**Leaf proteins of empty-vector and miR156-overexpressing alfalfa (Medicago sativa) at normal temperature and after 24 h at 40 °C**

Two-month-old alfalfa plants grown from stem cuttings were kept at 22 °C in a greenhouse or moved to a growth cabinet at 40 °C for 24 hours. Leaf proteins were then profiled by label-free mass spectrometry. The plants carried either an empty vector or a construct overexpressing microRNA156, which represses SQUAMOSA promoter binding protein-like (SPL) transcription factors and had been linked to better heat tolerance. Because the alfalfa genome was not available, proteins were identified against the related Medicago truncatula sequences.

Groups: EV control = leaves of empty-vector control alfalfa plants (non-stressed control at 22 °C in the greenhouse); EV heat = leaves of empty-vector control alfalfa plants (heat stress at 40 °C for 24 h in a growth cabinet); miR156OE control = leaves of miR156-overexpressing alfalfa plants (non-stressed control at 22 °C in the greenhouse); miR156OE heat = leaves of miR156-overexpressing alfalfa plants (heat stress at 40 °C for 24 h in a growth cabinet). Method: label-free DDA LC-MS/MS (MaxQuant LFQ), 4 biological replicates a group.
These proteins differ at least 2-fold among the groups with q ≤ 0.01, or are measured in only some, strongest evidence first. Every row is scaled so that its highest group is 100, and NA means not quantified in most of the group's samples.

- 11429184 Casein lytic proteinase B3 [G7L491] — EV control = 6, EV heat = 100, miR156OE control = 8, miR156OE heat = 73
- 11444057 Calcyclin-binding protein [A0A072UP91] — EV control = 4, EV heat = 90, miR156OE control = 9, miR156OE heat = 100
- 25492621 Lipoxygenase [A0A072UMH4] — EV control = 100, EV heat = 10, miR156OE control = 87, miR156OE heat = 15
- 11430294 Putative nucleotide-binding alpha-beta plait domain-containing protein [G7KDR6] — EV control = 100, EV heat = 4, miR156OE control = 62, miR156OE heat = NA
- 11411058 Lethal leaf-spot protein, putative [G7JM88] — EV control = 14, EV heat = 81, miR156OE control = 10, miR156OE heat = 100
- 25485115 sulfate adenylyltransferase [A0A072W0C8] — EV control = 52, EV heat = 1, miR156OE control = 100, miR156OE heat = 20
- 11418216 Photosystem II reaction center PsbP family protein [G7J6G6] — EV control = 96, EV heat = 3, miR156OE control = 100, miR156OE heat = 10
- 11429945 23 kDa subunit of oxygen evolving system of photosystem II [G7KD12] — EV control = 10, EV heat = 100, miR156OE control = 5, miR156OE heat = 98
- 11428803 Chaperone ClpB, putative [G7J9V8] — EV control = 5, EV heat = 88, miR156OE control = 8, miR156OE heat = 100
- 11423961 peptidylprolyl isomerase [G7LF61] — EV control = 10, EV heat = 100, miR156OE control = 8, miR156OE heat = 70
- 11407925 Superoxide dismutase copper chaperone [G7JK60] — EV control = NA, EV heat = 100, miR156OE control = NA, miR156OE heat = 4
- 25479542 Heat shock protein 81-2 [A0A072TVH5] — EV control = 14, EV heat = 100, miR156OE control = 32, miR156OE heat = 88
- 25490374 Carboxypeptidase [A0A072UTV7] — EV control = 100, EV heat = 30, miR156OE control = 62, miR156OE heat = 12
- 25495878 Xyloglucan endotransglucosylase/hydrolase [A0A072U942] — EV control = 100, EV heat = 12, miR156OE control = 96, miR156OE heat = 11
- 25487627 Photosystem II Pbs27 protein [A0A072VAN9] — EV control = 100, EV heat = 65, miR156OE control = 100, miR156OE heat = 13
- 11419641 Heat shock protein 81-2 [G7KEN6] — EV control = 14, EV heat = 63, miR156OE control = 26, miR156OE heat = 100
- 25495488 sulfate adenylyltransferase [G7ZV13] — EV control = 44, EV heat = 32, miR156OE control = 100, miR156OE heat = 8
- 11436555 Bacterial long-chain fatty acid CoA synthetase [G7JI82] — EV control = 32, EV heat = 59, miR156OE control = 19, miR156OE heat = 100
- 11414402 DnaJ-class molecular chaperone [G7IRG5] — EV control = 21, EV heat = 51, miR156OE control = 18, miR156OE heat = 100
- 11436819 Ferrochelatase [G7LGG4] — EV control = 45, EV heat = 17, miR156OE control = 100, miR156OE heat = 11
- 11440541 chitinase [G7LA76] — EV control = 100, EV heat = 58, miR156OE control = 88, miR156OE heat = 19
- 25492495 Heat shock cognate 70 kDa protein [A0A072UL44] — EV control = 33, EV heat = 80, miR156OE control = 29, miR156OE heat = 100
- 11442149 Ribulose bisphosphate carboxylase/oxygenase activase, chloroplastic [G7KGT1] — EV control = 18, EV heat = 100, miR156OE control = 19, miR156OE heat = 50
- 25494464 Presequence protease [A0A072UDY2] — EV control = 99, EV heat = 27, miR156OE control = 100, miR156OE heat = 26
- 25492064 Photosystem II biogenesis protein [A0A072UUQ2] — EV control = 95, EV heat = 100, miR156OE control = 81, miR156OE heat = 13
- 11420139 magnesium-protoporphyrin IX monomethyl ester (oxidative) cyclase [G7L4R0] — EV control = 42, EV heat = 11, miR156OE control = 100, miR156OE heat = 21
- 11416005 Ribulose bisphosphate carboxylase small subunit, chloroplastic [B7FHB2] — EV control = 80, EV heat = 98, miR156OE control = 100, miR156OE heat = 15
- 25499738 Eukaryotic aspartyl protease family protein [A0A072U5I5] — EV control = 78, EV heat = 14, miR156OE control = 100, miR156OE heat = NA
- 11433706 Fructose-bisphosphate aldolase [G7K4T4] — EV control = 79, EV heat = 27, miR156OE control = 100, miR156OE heat = 23
- 25496371 Alcohol acyltransferase [A0A072U8R0] — EV control = 100, EV heat = 15, miR156OE control = 96, miR156OE heat = NA
- 11446209 Cell wall hydroxyproline-rich glycoprotein [G7JK03] — EV control = 88, EV heat = 57, miR156OE control = 100, miR156OE heat = 24
- 11436479 Putative HAD-like domain-containing protein [G7L4Q1] — EV control = 88, EV heat = 67, miR156OE control = 100, miR156OE heat = 17
- 11418459 NAD-dependent epimerase/dehydratase family protein [G7J9A2] — EV control = 91, EV heat = 68, miR156OE control = 100, miR156OE heat = 21
- 11419069 2-oxoadipate dioxygenase/decarboxylase [G7K9T0] — EV control = 37, EV heat = 100, miR156OE control = 15, miR156OE heat = 96
- MTR_8g098525 Puromycin-sensitive aminopeptidase [A0A072TU77] — EV control = 95, EV heat = 36, miR156OE control = 100, miR156OE heat = 25
- 11424137 Peroxidase [G7IU06] — EV control = 100, EV heat = 24, miR156OE control = 92, miR156OE heat = 34
- rpl2 Large ribosomal subunit protein uL2cz/uL2cy [S4T029] — EV control = 47, EV heat = 57, miR156OE control = 100, miR156OE heat = 21
- 25482039 Putative chaperonin Cpn60/TCP-1 family, groEL-like apical domain, groEL-like equatorial [A0A072VEG8] — EV control = 30, EV heat = 76, miR156OE control = 45, miR156OE heat = 100
- MTR_1g013680 GTP-binding elongation factor Tu family protein [G7I7M0] — EV control = 19, EV heat = 100, miR156OE control = 24, miR156OE heat = 95
- 11420057 Putative nucleotide-binding alpha-beta plait domain-containing protein [G7JG73] — EV control = 100, EV heat = NA, miR156OE control = 75, miR156OE heat = 18
- 11443131 Glucose-1-phosphate adenylyltransferase [G7JI05] — EV control = 92, EV heat = 48, miR156OE control = 100, miR156OE heat = 31
- 25498855 Alpha-galactosidase [A0A072U0S5] — EV control = 100, EV heat = 26, miR156OE control = 56, miR156OE heat = 21
- 11427291 Activator of 90 kDa heat shock ATPase-like protein [G7KW94] — EV control = 27, EV heat = 100, miR156OE control = 23, miR156OE heat = 96
- 25501356 protein-disulfide reductase [A0A072U2K8] — EV control = 27, EV heat = 49, miR156OE control = 21, miR156OE heat = 100
- 25501340 Putative 2-alkenal reductase (NAD(P)(+)) [A0A072TS46] — EV control = 100, EV heat = 60, miR156OE control = 77, miR156OE heat = 19
- 25492711 4-hydroxy-3-methylbut-2-enyl diphosphate reductase [A0A072UM06] — EV control = 40, EV heat = 100, miR156OE control = 22, miR156OE heat = 69
- 25485421 D-3-phosphoglycerate dehydrogenase [A0A072VR00] — EV control = 75, EV heat = 90, miR156OE control = 100, miR156OE heat = 20
- 11415038 glutamate synthase (ferredoxin) [Q2HW53] — EV control = 100, EV heat = 47, miR156OE control = 86, miR156OE heat = 22
- 11441252 Acyl-CoA thioesterase [G7IQD5] — EV control = 42, EV heat = 45, miR156OE control = 24, miR156OE heat = 100
- 11410244 Importin subunit alpha [G7IMW8] — EV control = 31, EV heat = 68, miR156OE control = 27, miR156OE heat = 100
- APY1;5 Apyrase-like protein [Q84UD9] — EV control = 100, EV heat = 35, miR156OE control = 88, miR156OE heat = 25
- 11419264 Armadillo/beta-catenin-like repeat protein [B7FKA1] — EV control = 34, EV heat = 100, miR156OE control = 32, miR156OE heat = 97
- 25499634 Putative NAD(P)-binding domain-containing protein [I3S8V0] — EV control = 69, EV heat = 30, miR156OE control = 100, miR156OE heat = 25
- 11412336 Phosphoribulokinase [G7K882] — EV control = 86, EV heat = 55, miR156OE control = 100, miR156OE heat = 37
- 25502230 Heat shock 70 kDa protein [A0A072TUS4] — EV control = 31, EV heat = 61, miR156OE control = 32, miR156OE heat = 100
- 25484065 glutathione transferase [A0A072VLL6] — EV control = 46, EV heat = 79, miR156OE control = 37, miR156OE heat = 100
- 25502506 Plastocyanin-like domain protein [A0A072TQN9] — EV control = 57, EV heat = 47, miR156OE control = 29, miR156OE heat = 100
- MTR_4g071880 Fructose-bisphosphate aldolase [A0A072ULB0] — EV control = 100, EV heat = 46, miR156OE control = 84, miR156OE heat = 29
- 11441389 Putative Zinc finger, ZPR1-type [G7JIS4] — EV control = 36, EV heat = 75, miR156OE control = 29, miR156OE heat = 100
- 25498664 fructose-bisphosphatase [A0A072U1Q8] — EV control = 69, EV heat = 84, miR156OE control = 100, miR156OE heat = 33
- 11434343 Heat shock 70 kDa protein, mitochondrial [A2Q199] — EV control = 33, EV heat = 100, miR156OE control = 31, miR156OE heat = 96
- MTR_7g029030 Peroxidase [A0A072TWY1] — EV control = 100, EV heat = 33, miR156OE control = 82, miR156OE heat = 34
- 11445084 Polyadenylate-binding protein [G7JK09] — EV control = 31, EV heat = 61, miR156OE control = 70, miR156OE heat = 100
- 11446052 Plant/F18G18-200 protein [G7I6D7] — EV control = 100, EV heat = 35, miR156OE control = 93, miR156OE heat = 37
- 11423533 Heat shock protein 81-2 [G7K4R2] — EV control = 40, EV heat = 87, miR156OE control = 49, miR156OE heat = 100
- 11425749 17.1 kDa class II heat shock protein [G7J8C7] — EV control = NA, EV heat = 100, miR156OE control = NA, miR156OE heat = 45
- 25486640 S-adenosylmethionine synthase [A0A072V8Q4] — EV control = 89, EV heat = 48, miR156OE control = 100, miR156OE heat = 34
- 11429745 Putative NAD(P)-binding domain-containing protein [G7IED1] — EV control = 76, EV heat = 52, miR156OE control = 100, miR156OE heat = 37
- MTR_7g021780 ATP synthase subunit beta, plastid [G7KTU9] — EV control = 82, EV heat = 55, miR156OE control = 100, miR156OE heat = 39
- 25489329 Ribulose bisphosphate carboxylase/oxygenase activase, chloroplastic [A0A072UYT5] — EV control = 82, EV heat = 40, miR156OE control = 100, miR156OE heat = 40
- 11445571 Endoplasmin homolog [G7I7Q4] — EV control = 51, EV heat = 79, miR156OE control = 42, miR156OE heat = 100

Chaperones peak in the heat-stressed plants of both genotypes: ClpB, HSP81-2 (an HSP90), heat shock 70 kDa proteins, a DnaJ-class chaperone and endoplasmin. Lipoxygenase, a carboxypeptidase, xyloglucan endotransglucosylase/hydrolase and chitinase are highest in unstressed leaves. Heated and unstressed plants were kept in different facilities, and the overexpressor is a single transgenic line, A8. The replicates are rooted cuttings from one plant of each genotype, not independent individuals.